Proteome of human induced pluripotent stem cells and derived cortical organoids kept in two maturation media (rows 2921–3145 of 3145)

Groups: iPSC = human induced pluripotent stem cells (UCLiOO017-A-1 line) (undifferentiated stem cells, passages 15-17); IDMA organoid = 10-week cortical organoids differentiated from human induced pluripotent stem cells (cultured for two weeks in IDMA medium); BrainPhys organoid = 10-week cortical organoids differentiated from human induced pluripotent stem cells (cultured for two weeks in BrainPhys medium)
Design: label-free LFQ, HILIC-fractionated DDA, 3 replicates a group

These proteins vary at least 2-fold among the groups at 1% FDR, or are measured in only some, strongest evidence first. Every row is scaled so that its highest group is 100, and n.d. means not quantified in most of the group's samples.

GINS1, DNA replication complex GINS protein PSF1	iPSC = 100, IDMA organoid = n.d., BrainPhys organoid = n.d.
PPP2R1B, Serine/threonine-protein phosphatase 2A 65 kDa regulatory subunit A beta isoform	iPSC = 100, IDMA organoid = n.d., BrainPhys organoid = n.d.
ZSCAN10, Zinc finger and SCAN domain-containing protein 10	iPSC = 100, IDMA organoid = n.d., BrainPhys organoid = n.d.
RCN3, Reticulocalbin-3	iPSC = 100, IDMA organoid = n.d., BrainPhys organoid = n.d.
HMOX1, Heme oxygenase 1	iPSC = 100, IDMA organoid = n.d., BrainPhys organoid = n.d.
CDC20, Cell division cycle protein 20 homolog	iPSC = 100, IDMA organoid = n.d., BrainPhys organoid = n.d.
NOB1, RNA-binding protein NOB1	iPSC = 100, IDMA organoid = n.d., BrainPhys organoid = n.d.
CDCA8, Borealin	iPSC = 100, IDMA organoid = n.d., BrainPhys organoid = n.d.
AP1M2, AP-1 complex subunit mu-2	iPSC = 100, IDMA organoid = n.d., BrainPhys organoid = n.d.
RANBP1, Ran-specific GTPase-activating protein	iPSC = 100, IDMA organoid = n.d., BrainPhys organoid = n.d.
LIN28A, Protein lin-28 homolog A	iPSC = 100, IDMA organoid = n.d., BrainPhys organoid = n.d.
CEP43, Centrosomal protein 43	iPSC = 100, IDMA organoid = n.d., BrainPhys organoid = n.d.
PARG, Poly(ADP-ribose) glycohydrolase	iPSC = 100, IDMA organoid = n.d., BrainPhys organoid = n.d.
CDH3, Cadherin-3	iPSC = 100, IDMA organoid = n.d., BrainPhys organoid = n.d.
PODXL, Podocalyxin	iPSC = 100, IDMA organoid = n.d., BrainPhys organoid = n.d.
NID1, Nidogen-1	iPSC = 100, IDMA organoid = n.d., BrainPhys organoid = n.d.
TP53BP2, Apoptosis-stimulating of p53 protein 2	iPSC = 100, IDMA organoid = n.d., BrainPhys organoid = n.d.
ARHGEF10, Rho guanine nucleotide exchange factor 10	iPSC = 100, IDMA organoid = n.d., BrainPhys organoid = n.d.
NHSL3, NHS-like protein 3	iPSC = 100, IDMA organoid = n.d., BrainPhys organoid = n.d.
CTSV, Cathepsin L2	iPSC = 100, IDMA organoid = n.d., BrainPhys organoid = n.d.
ANXA4, Annexin A4	iPSC = 100, IDMA organoid = n.d., BrainPhys organoid = n.d.
TCF7L1, Transcription factor 7-like 1	iPSC = 100, IDMA organoid = n.d., BrainPhys organoid = n.d.
ZNF143, Zinc finger protein 143	iPSC = 100, IDMA organoid = n.d., BrainPhys organoid = n.d.
POLD3, DNA polymerase delta subunit 3	iPSC = 100, IDMA organoid = n.d., BrainPhys organoid = n.d.
ZNF281, Zinc finger protein 281	iPSC = 100, IDMA organoid = n.d., BrainPhys organoid = n.d.
UBR2, E3 ubiquitin-protein ligase UBR2	iPSC = 100, IDMA organoid = n.d., BrainPhys organoid = n.d.
CHD1L, Chromodomain-helicase-DNA-binding protein 1-like	iPSC = 100, IDMA organoid = n.d., BrainPhys organoid = n.d.
SMARCD2, SWI/SNF-related matrix-associated actin-dependent regulator of chromatin subfamily D member 2	iPSC = 100, IDMA organoid = n.d., BrainPhys organoid = n.d.
GPATCH4, G patch domain-containing protein 4	iPSC = 100, IDMA organoid = n.d., BrainPhys organoid = n.d.
CHAF1A, Chromatin assembly factor 1 subunit A	iPSC = 100, IDMA organoid = n.d., BrainPhys organoid = n.d.
CDCA2, Cell division cycle-associated protein 2	iPSC = 100, IDMA organoid = n.d., BrainPhys organoid = n.d.
PLEKHG3, Pleckstrin homology domain-containing family G member 3	iPSC = 100, IDMA organoid = n.d., BrainPhys organoid = n.d.
VIL1, Villin-1	iPSC = 100, IDMA organoid = n.d., BrainPhys organoid = n.d.
NIBAN1, Protein Niban 1	iPSC = 100, IDMA organoid = n.d., BrainPhys organoid = n.d.
FLT1, Vascular endothelial growth factor receptor 1	iPSC = 100, IDMA organoid = n.d., BrainPhys organoid = n.d.
ACSS3, Acyl-CoA synthetase short-chain family member 3, mitochondrial	iPSC = 100, IDMA organoid = n.d., BrainPhys organoid = n.d.
WRN, Bifunctional 3'-5' exonuclease/ATP-dependent helicase WRN	iPSC = 100, IDMA organoid = n.d., BrainPhys organoid = n.d.
CBX2, Chromobox protein homolog 2	iPSC = 100, IDMA organoid = n.d., BrainPhys organoid = n.d.
SPINT1, Kunitz-type protease inhibitor 1	iPSC = 100, IDMA organoid = n.d., BrainPhys organoid = n.d.
TES, Testin	iPSC = 100, IDMA organoid = n.d., BrainPhys organoid = n.d.
AURKB, Aurora kinase B	iPSC = 100, IDMA organoid = n.d., BrainPhys organoid = n.d.
OCLN, Occludin	iPSC = 100, IDMA organoid = n.d., BrainPhys organoid = n.d.
HDAC7, Histone deacetylase 7	iPSC = 100, IDMA organoid = n.d., BrainPhys organoid = n.d.
YAP1, Transcriptional coactivator YAP1	iPSC = 100, IDMA organoid = n.d., BrainPhys organoid = n.d.
PDLIM1, PDZ and LIM domain protein 1	iPSC = 100, IDMA organoid = n.d., BrainPhys organoid = n.d.
PAWR, PRKC apoptosis WT1 regulator protein	iPSC = 100, IDMA organoid = n.d., BrainPhys organoid = n.d.
PALMD, Palmdelphin	iPSC = n.d., IDMA organoid = 100, BrainPhys organoid = n.d.
C9orf78, Splicing factor C9orf78	iPSC = 100, IDMA organoid = n.d., BrainPhys organoid = n.d.
ESRP1, Epithelial splicing regulatory protein 1	iPSC = 100, IDMA organoid = n.d., BrainPhys organoid = n.d.
TCF3, Transcription factor E2-alpha	iPSC = 100, IDMA organoid = n.d., BrainPhys organoid = n.d.
CDK12, Cyclin-dependent kinase 12	iPSC = 100, IDMA organoid = n.d., BrainPhys organoid = n.d.
SHC1, SHC-transforming protein 1	iPSC = 100, IDMA organoid = n.d., BrainPhys organoid = n.d.
TJAP1, Tight junction-associated protein 1	iPSC = 100, IDMA organoid = n.d., BrainPhys organoid = n.d.
ZNF219, Zinc finger protein 219	iPSC = 100, IDMA organoid = n.d., BrainPhys organoid = n.d.
NOA1, Nitric oxide-associated protein 1	iPSC = 100, IDMA organoid = n.d., BrainPhys organoid = n.d.
CCDC86, Coiled-coil domain-containing protein 86	iPSC = 100, IDMA organoid = n.d., BrainPhys organoid = n.d.
PAPOLG, Poly(A) polymerase gamma	iPSC = 100, IDMA organoid = n.d., BrainPhys organoid = n.d.
TPM2, Tropomyosin beta chain	iPSC = 100, IDMA organoid = n.d., BrainPhys organoid = n.d.
PDLIM7, PDZ and LIM domain protein 7	iPSC = 100, IDMA organoid = n.d., BrainPhys organoid = n.d.
DUS3L, tRNA-dihydrouridine(47) synthase [NAD(P)(+)]-like	iPSC = 100, IDMA organoid = n.d., BrainPhys organoid = n.d.
MAML1, Mastermind-like protein 1	iPSC = 100, IDMA organoid = n.d., BrainPhys organoid = n.d.
TCF12, Transcription factor 12	iPSC = 100, IDMA organoid = n.d., BrainPhys organoid = n.d.
NUSAP1, Nucleolar and spindle-associated protein 1	iPSC = 100, IDMA organoid = n.d., BrainPhys organoid = n.d.
LIMD1, LIM domain-containing protein 1	iPSC = 100, IDMA organoid = n.d., BrainPhys organoid = n.d.
ENPP1, Ectonucleotide pyrophosphatase/phosphodiesterase family member 1	iPSC = 100, IDMA organoid = n.d., BrainPhys organoid = n.d.
ANXA3, Annexin A3	iPSC = 100, IDMA organoid = n.d., BrainPhys organoid = n.d.
BAIAP2L1, BAR/IMD domain-containing adapter protein 2-like 1	iPSC = 100, IDMA organoid = n.d., BrainPhys organoid = n.d.
CHAF1B, Chromatin assembly factor 1 subunit B	iPSC = 100, IDMA organoid = n.d., BrainPhys organoid = n.d.
EPHA1, Ephrin type-A receptor 1	iPSC = 100, IDMA organoid = n.d., BrainPhys organoid = n.d.
CKAP2, Cytoskeleton-associated protein 2	iPSC = 100, IDMA organoid = n.d., BrainPhys organoid = n.d.
HMGN5, High mobility group nucleosome-binding domain-containing protein 5	iPSC = 100, IDMA organoid = n.d., BrainPhys organoid = n.d.
GIGYF1, GRB10-interacting GYF protein 1	iPSC = 100, IDMA organoid = n.d., BrainPhys organoid = n.d.
DYSF, Dysferlin	iPSC = 100, IDMA organoid = n.d., BrainPhys organoid = n.d.
ZNF185, Zinc finger protein 185	iPSC = 100, IDMA organoid = n.d., BrainPhys organoid = n.d.
KANK1, KN motif and ankyrin repeat domain-containing protein 1	iPSC = 100, IDMA organoid = n.d., BrainPhys organoid = n.d.
QSOX1, Sulfhydryl oxidase 1	iPSC = 100, IDMA organoid = n.d., BrainPhys organoid = n.d.
GRHL2, Grainyhead-like protein 2 homolog	iPSC = 100, IDMA organoid = n.d., BrainPhys organoid = n.d.
CHEK1, Serine/threonine-protein kinase Chk1	iPSC = 100, IDMA organoid = n.d., BrainPhys organoid = n.d.
EIF2D, Eukaryotic translation initiation factor 2D	iPSC = 100, IDMA organoid = n.d., BrainPhys organoid = n.d.
MGME1, Mitochondrial genome maintenance exonuclease 1	iPSC = 100, IDMA organoid = n.d., BrainPhys organoid = n.d.
VRTN, Vertnin	iPSC = 100, IDMA organoid = n.d., BrainPhys organoid = n.d.
GNL3L, Guanine nucleotide-binding protein-like 3-like protein	iPSC = 100, IDMA organoid = n.d., BrainPhys organoid = n.d.
RIPK1, Receptor-interacting serine/threonine-protein kinase 1	iPSC = 100, IDMA organoid = n.d., BrainPhys organoid = n.d.
LARP4, La-related protein 4	iPSC = 100, IDMA organoid = n.d., BrainPhys organoid = n.d.
P3H1, Prolyl 3-hydroxylase 1	iPSC = 100, IDMA organoid = n.d., BrainPhys organoid = n.d.
CEP85, Centrosomal protein of 85 kDa	iPSC = 100, IDMA organoid = n.d., BrainPhys organoid = n.d.
ALPL, Alkaline phosphatase, tissue-nonspecific isozyme	iPSC = 100, IDMA organoid = n.d., BrainPhys organoid = n.d.
STXBP2, Syntaxin-binding protein 2	iPSC = 100, IDMA organoid = n.d., BrainPhys organoid = n.d.
PAPSS2, Bifunctional 3'-phosphoadenosine 5'-phosphosulfate synthase 2	iPSC = 100, IDMA organoid = n.d., BrainPhys organoid = n.d.
ECT2, Protein ECT2	iPSC = 100, IDMA organoid = n.d., BrainPhys organoid = n.d.
PDE5A, cGMP-specific 3',5'-cyclic phosphodiesterase	iPSC = 100, IDMA organoid = n.d., BrainPhys organoid = n.d.
GSE1, Genetic suppressor element 1	iPSC = 100, IDMA organoid = n.d., BrainPhys organoid = n.d.
TAGLN, Transgelin	iPSC = 100, IDMA organoid = n.d., BrainPhys organoid = n.d.
CYP2S1, Cytochrome P450 2S1	iPSC = 100, IDMA organoid = n.d., BrainPhys organoid = n.d.
FBLIM1, Filamin-binding LIM protein 1	iPSC = 100, IDMA organoid = n.d., BrainPhys organoid = n.d.
MASTL, Serine/threonine-protein kinase greatwall	iPSC = 100, IDMA organoid = n.d., BrainPhys organoid = n.d.
LCK, Tyrosine-protein kinase Lck	iPSC = 100, IDMA organoid = n.d., BrainPhys organoid = n.d.
NSMCE4A, Non-structural maintenance of chromosomes element 4 homolog A	iPSC = 100, IDMA organoid = n.d., BrainPhys organoid = n.d.
CECR2, Chromatin remodeling regulator CECR2	iPSC = 100, IDMA organoid = n.d., BrainPhys organoid = n.d.
ZNF106, Zinc finger protein 106	iPSC = 100, IDMA organoid = n.d., BrainPhys organoid = n.d.
SALL4, Sal-like protein 4	iPSC = 100, IDMA organoid = n.d., BrainPhys organoid = n.d.
FANCI, Fanconi anemia group I protein	iPSC = 100, IDMA organoid = n.d., BrainPhys organoid = n.d.
JARID2, Protein Jumonji	iPSC = 100, IDMA organoid = n.d., BrainPhys organoid = n.d.
ARAP1, Arf-GAP with Rho-GAP domain, ANK repeat and PH domain-containing protein 1	iPSC = 100, IDMA organoid = n.d., BrainPhys organoid = n.d.
BRCA2, Breast cancer type 2 susceptibility protein	iPSC = 100, IDMA organoid = n.d., BrainPhys organoid = n.d.
KRT18, Keratin, type I cytoskeletal 18	iPSC = 100, IDMA organoid = n.d., BrainPhys organoid = n.d.
DSG2, Desmoglein-2	iPSC = 100, IDMA organoid = n.d., BrainPhys organoid = n.d.
TPX2, Targeting protein for Xklp2	iPSC = 100, IDMA organoid = n.d., BrainPhys organoid = n.d.
LAMB2, Laminin subunit beta-2	iPSC = 100, IDMA organoid = n.d., BrainPhys organoid = n.d.
CCDC59, Thyroid transcription factor 1-associated protein 26	iPSC = 100, IDMA organoid = n.d., BrainPhys organoid = n.d.
HPDL, 4-hydroxyphenylpyruvate dioxygenase-like protein	iPSC = 100, IDMA organoid = n.d., BrainPhys organoid = n.d.
BAG2, BAG family molecular chaperone regulator 2	iPSC = 100, IDMA organoid = n.d., BrainPhys organoid = n.d.
TANC1, Protein TANC1	iPSC = 100, IDMA organoid = n.d., BrainPhys organoid = n.d.
RTKN, Rhotekin	iPSC = 100, IDMA organoid = n.d., BrainPhys organoid = n.d.
HDAC1, Histone deacetylase 1	iPSC = 100, IDMA organoid = n.d., BrainPhys organoid = n.d.
UBE2C, Ubiquitin-conjugating enzyme E2 C	iPSC = 100, IDMA organoid = n.d., BrainPhys organoid = n.d.
INTS14, Integrator complex subunit 14	iPSC = 100, IDMA organoid = n.d., BrainPhys organoid = n.d.
SPC25, Kinetochore protein Spc25	iPSC = 100, IDMA organoid = n.d., BrainPhys organoid = n.d.
MAN2A1, Alpha-mannosidase 2	iPSC = 100, IDMA organoid = n.d., BrainPhys organoid = n.d.
DLGAP5, Disks large-associated protein 5	iPSC = 100, IDMA organoid = n.d., BrainPhys organoid = n.d.
KIF14, Kinesin-like protein KIF14	iPSC = 100, IDMA organoid = n.d., BrainPhys organoid = n.d.
KIFC1, Kinesin-like protein KIFC1	iPSC = 100, IDMA organoid = n.d., BrainPhys organoid = n.d.
C6orf132, Uncharacterized protein C6orf132	iPSC = 100, IDMA organoid = n.d., BrainPhys organoid = n.d.
SMC6, Structural maintenance of chromosomes protein 6	iPSC = 100, IDMA organoid = n.d., BrainPhys organoid = n.d.
ARID3B, AT-rich interactive domain-containing protein 3B	iPSC = 100, IDMA organoid = n.d., BrainPhys organoid = n.d.
TTF2, Transcription termination factor 2	iPSC = 100, IDMA organoid = n.d., BrainPhys organoid = n.d.
PIPOX, Peroxisomal sarcosine oxidase	iPSC = 100, IDMA organoid = n.d., BrainPhys organoid = n.d.
BAZ2A, Bromodomain adjacent to zinc finger domain protein 2A	iPSC = 100, IDMA organoid = n.d., BrainPhys organoid = n.d.
NOP16, Nucleolar protein 16	iPSC = 100, IDMA organoid = n.d., BrainPhys organoid = n.d.
SFN, 14-3-3 protein sigma	iPSC = 100, IDMA organoid = n.d., BrainPhys organoid = n.d.
POLE, DNA polymerase epsilon catalytic subunit A	iPSC = 100, IDMA organoid = n.d., BrainPhys organoid = n.d.
HELLS, Lymphoid-specific helicase	iPSC = 100, IDMA organoid = n.d., BrainPhys organoid = n.d.
CLNS1A, Methylosome subunit pICln	iPSC = 100, IDMA organoid = n.d., BrainPhys organoid = n.d.
ZNF593, Zinc finger protein 593	iPSC = 100, IDMA organoid = n.d., BrainPhys organoid = n.d.
GPX8, Probable glutathione peroxidase 8	iPSC = 100, IDMA organoid = n.d., BrainPhys organoid = n.d.
CRABP2, Cellular retinoic acid-binding protein 2	iPSC = 100, IDMA organoid = n.d., BrainPhys organoid = n.d.
POLR3G, DNA-directed RNA polymerase III subunit RPC7	iPSC = 100, IDMA organoid = n.d., BrainPhys organoid = n.d.
MPPED2, Metallophosphoesterase MPPED2	iPSC = n.d., IDMA organoid = 100, BrainPhys organoid = n.d.
CDKN1B, Cyclin-dependent kinase inhibitor 1B	iPSC = n.d., IDMA organoid = 100, BrainPhys organoid = n.d.
POU5F1, POU domain, class 5, transcription factor 1	iPSC = 100, IDMA organoid = n.d., BrainPhys organoid = n.d.
ERCC6L, DNA excision repair protein ERCC-6-like	iPSC = 100, IDMA organoid = n.d., BrainPhys organoid = n.d.
FREM2, FRAS1-related extracellular matrix protein 2	iPSC = 100, IDMA organoid = n.d., BrainPhys organoid = n.d.
DNMT3B, DNA (cytosine-5)-methyltransferase 3B	iPSC = 100, IDMA organoid = n.d., BrainPhys organoid = n.d.
BUB1B, Mitotic checkpoint serine/threonine-protein kinase BUB1 beta	iPSC = 100, IDMA organoid = n.d., BrainPhys organoid = n.d.
PPL, Periplakin	iPSC = 100, IDMA organoid = n.d., BrainPhys organoid = n.d.
FGF2, Fibroblast growth factor 2	iPSC = 100, IDMA organoid = n.d., BrainPhys organoid = n.d.
MTCL1, Microtubule cross-linking factor 1	iPSC = 100, IDMA organoid = n.d., BrainPhys organoid = n.d.
PARD3, Partitioning defective 3 homolog	iPSC = 100, IDMA organoid = n.d., BrainPhys organoid = n.d.
ANLN, Anillin	iPSC = 100, IDMA organoid = n.d., BrainPhys organoid = n.d.
NSD1, Histone-lysine N-methyltransferase, H3 lysine-36 specific	iPSC = 100, IDMA organoid = n.d., BrainPhys organoid = n.d.
KNOP1, Lysine-rich nucleolar protein 1	iPSC = 100, IDMA organoid = n.d., BrainPhys organoid = n.d.
ZNF649, Zinc finger protein 649	iPSC = 100, IDMA organoid = n.d., BrainPhys organoid = n.d.
METTL1, tRNA (guanine-N(7)-)-methyltransferase	iPSC = 100, IDMA organoid = n.d., BrainPhys organoid = n.d.
RAB34, Ras-related protein Rab-34	iPSC = 100, IDMA organoid = n.d., BrainPhys organoid = n.d.
SPOUT1, 28S rRNA (uridine-N(3))-methyltransferase	iPSC = 100, IDMA organoid = n.d., BrainPhys organoid = n.d.
GINS3, DNA replication complex GINS protein PSF3	iPSC = 100, IDMA organoid = n.d., BrainPhys organoid = n.d.
XPNPEP3, Xaa-Pro aminopeptidase 3	iPSC = 100, IDMA organoid = n.d., BrainPhys organoid = n.d.
EPCAM, Epithelial cell adhesion molecule	iPSC = 100, IDMA organoid = n.d., BrainPhys organoid = n.d.
SMPDL3B, Acid sphingomyelinase-like phosphodiesterase 3b	iPSC = 100, IDMA organoid = n.d., BrainPhys organoid = n.d.
DSCC1, Sister chromatid cohesion protein DCC1	iPSC = 100, IDMA organoid = n.d., BrainPhys organoid = n.d.
CFAP298, Cilia- and flagella-associated protein 298	iPSC = 100, IDMA organoid = n.d., BrainPhys organoid = n.d.
AURKA, Aurora kinase A	iPSC = 100, IDMA organoid = n.d., BrainPhys organoid = n.d.
ARHGAP8, Rho GTPase-activating protein 8	iPSC = 100, IDMA organoid = n.d., BrainPhys organoid = n.d.
MID1IP1, Mid1-interacting protein 1	iPSC = 100, IDMA organoid = n.d., BrainPhys organoid = n.d.
SYF2, Pre-mRNA-splicing factor SYF2	iPSC = 100, IDMA organoid = n.d., BrainPhys organoid = n.d.
MIER1, Mesoderm induction early response protein 1	iPSC = 100, IDMA organoid = n.d., BrainPhys organoid = n.d.
PLEKHO2, Pleckstrin homology domain-containing family O member 2	iPSC = 100, IDMA organoid = n.d., BrainPhys organoid = n.d.
PEX19, Peroxisomal biogenesis factor 19	iPSC = 100, IDMA organoid = n.d., BrainPhys organoid = n.d.
CYB5R2, NADH-cytochrome b5 reductase 2	iPSC = 100, IDMA organoid = n.d., BrainPhys organoid = n.d.
CAPG, Macrophage-capping protein	iPSC = 100, IDMA organoid = n.d., BrainPhys organoid = n.d.
GJA1, Gap junction alpha-1 protein	iPSC = 100, IDMA organoid = n.d., BrainPhys organoid = n.d.
NOP53, Ribosome biogenesis protein NOP53	iPSC = 100, IDMA organoid = n.d., BrainPhys organoid = n.d.
SLC16A1, Monocarboxylate transporter 1	iPSC = 100, IDMA organoid = n.d., BrainPhys organoid = n.d.
FUS, RNA-binding protein FUS	iPSC = 100, IDMA organoid = n.d., BrainPhys organoid = n.d.
ERBB2, Receptor tyrosine-protein kinase erbB-2	iPSC = 100, IDMA organoid = n.d., BrainPhys organoid = n.d.
RAB11FIP1, Rab11 family-interacting protein 1	iPSC = 100, IDMA organoid = n.d., BrainPhys organoid = n.d.
GALNT7, N-acetylgalactosaminyltransferase 7	iPSC = 100, IDMA organoid = n.d., BrainPhys organoid = n.d.
FKBP5, Peptidyl-prolyl cis-trans isomerase FKBP5	iPSC = 100, IDMA organoid = n.d., BrainPhys organoid = n.d.
ZNF217, Zinc finger protein 217	iPSC = 100, IDMA organoid = n.d., BrainPhys organoid = n.d.
INCENP, Inner centromere protein	iPSC = 100, IDMA organoid = n.d., BrainPhys organoid = n.d.
KIF20A, Kinesin-like protein KIF20A	iPSC = 100, IDMA organoid = n.d., BrainPhys organoid = n.d.
TIMELESS, Protein timeless homolog	iPSC = 100, IDMA organoid = n.d., BrainPhys organoid = n.d.
ZHX2, Zinc fingers and homeoboxes protein 2	iPSC = 100, IDMA organoid = n.d., BrainPhys organoid = n.d.
NVL, Nuclear valosin-containing protein-like	iPSC = 100, IDMA organoid = n.d., BrainPhys organoid = n.d.
MAP3K4, Mitogen-activated protein kinase kinase kinase 4	iPSC = 100, IDMA organoid = n.d., BrainPhys organoid = n.d.
PLK1, Serine/threonine-protein kinase PLK1	iPSC = 100, IDMA organoid = n.d., BrainPhys organoid = n.d.
KIF22, Kinesin-like protein KIF22	iPSC = 100, IDMA organoid = n.d., BrainPhys organoid = n.d.
GFPT2, Glutamine--fructose-6-phosphate aminotransferase [isomerizing] 2	iPSC = 100, IDMA organoid = n.d., BrainPhys organoid = n.d.
BUB1, Mitotic checkpoint serine/threonine-protein kinase BUB1	iPSC = 100, IDMA organoid = n.d., BrainPhys organoid = n.d.
LAD1, Ladinin-1	iPSC = 100, IDMA organoid = n.d., BrainPhys organoid = n.d.
SPAG5, Sperm-associated antigen 5	iPSC = 100, IDMA organoid = n.d., BrainPhys organoid = n.d.
SCAF11, Protein SCAF11	iPSC = 100, IDMA organoid = n.d., BrainPhys organoid = n.d.
POU2F1, POU domain, class 2, transcription factor 1	iPSC = 100, IDMA organoid = n.d., BrainPhys organoid = n.d.
ADI1, Acireductone dioxygenase	iPSC = 100, IDMA organoid = n.d., BrainPhys organoid = n.d.
L1RE1, LINE-1 retrotransposable element ORF1 protein	iPSC = 100, IDMA organoid = n.d., BrainPhys organoid = n.d.
PRR14L, Protein PRR14L	iPSC = 100, IDMA organoid = n.d., BrainPhys organoid = n.d.
GINS4, DNA replication complex GINS protein SLD5	iPSC = 100, IDMA organoid = n.d., BrainPhys organoid = n.d.
RBPMS2, RNA-binding protein with multiple splicing 2	iPSC = 100, IDMA organoid = n.d., BrainPhys organoid = n.d.
RRP15, RRP15-like protein	iPSC = 100, IDMA organoid = n.d., BrainPhys organoid = n.d.
BAG4, BAG family molecular chaperone regulator 4	iPSC = 100, IDMA organoid = n.d., BrainPhys organoid = n.d.
KDM2B, Lysine-specific demethylase 2B	iPSC = 100, IDMA organoid = n.d., BrainPhys organoid = n.d.
USP36, Ubiquitin carboxyl-terminal hydrolase 36	iPSC = 100, IDMA organoid = n.d., BrainPhys organoid = n.d.
TRIM71, E3 ubiquitin-protein ligase TRIM71	iPSC = 100, IDMA organoid = n.d., BrainPhys organoid = n.d.
TTK, Dual specificity protein kinase TTK	iPSC = 100, IDMA organoid = n.d., BrainPhys organoid = n.d.
TACC3, Transforming acidic coiled-coil-containing protein 3	iPSC = 100, IDMA organoid = n.d., BrainPhys organoid = n.d.
BLM, RecQ-like DNA helicase BLM	iPSC = 100, IDMA organoid = n.d., BrainPhys organoid = n.d.
MYO1D, Unconventional myosin-Id	iPSC = 100, IDMA organoid = n.d., BrainPhys organoid = n.d.
HMMR, Hyaluronan mediated motility receptor	iPSC = 100, IDMA organoid = n.d., BrainPhys organoid = n.d.
NDC80, Kinetochore protein NDC80 homolog	iPSC = 100, IDMA organoid = n.d., BrainPhys organoid = n.d.
MIS18BP1, Mis18-binding protein 1	iPSC = 100, IDMA organoid = n.d., BrainPhys organoid = n.d.
TDRP, Testis development-related protein	iPSC = 100, IDMA organoid = n.d., BrainPhys organoid = n.d.
PTPN14, Tyrosine-protein phosphatase non-receptor type 14	iPSC = 100, IDMA organoid = n.d., BrainPhys organoid = n.d.
DIAPH3, Protein diaphanous homolog 3	iPSC = 100, IDMA organoid = n.d., BrainPhys organoid = n.d.
PHLPP1, PH domain leucine-rich repeat-containing protein phosphatase 1	iPSC = 100, IDMA organoid = n.d., BrainPhys organoid = n.d.
ZWILCH, Protein zwilch homolog	iPSC = 100, IDMA organoid = n.d., BrainPhys organoid = n.d.
PMS1, PMS1 protein homolog 1	iPSC = 100, IDMA organoid = n.d., BrainPhys organoid = n.d.
CRYBG1, Beta/gamma crystallin domain-containing protein 1	iPSC = 100, IDMA organoid = n.d., BrainPhys organoid = n.d.
COL14A1, Collagen alpha-1(XIV) chain	iPSC = 100, IDMA organoid = n.d., BrainPhys organoid = n.d.
GULP1, PTB domain-containing engulfment adapter protein 1	iPSC = 100, IDMA organoid = n.d., BrainPhys organoid = n.d.
TEAD3, Transcriptional enhancer factor TEF-5	iPSC = 100, IDMA organoid = n.d., BrainPhys organoid = n.d.
KBTBD8, Kelch repeat and BTB domain-containing protein 8	iPSC = 100, IDMA organoid = n.d., BrainPhys organoid = n.d.
SERPINB1, Leukocyte elastase inhibitor	iPSC = 100, IDMA organoid = n.d., BrainPhys organoid = n.d.
WBP4, WW domain-binding protein 4	iPSC = 100, IDMA organoid = n.d., BrainPhys organoid = n.d.
PINX1, PIN2/TERF1-interacting telomerase inhibitor 1	iPSC = 100, IDMA organoid = n.d., BrainPhys organoid = n.d.
AGTRAP, Type-1 angiotensin II receptor-associated protein	iPSC = 100, IDMA organoid = n.d., BrainPhys organoid = n.d.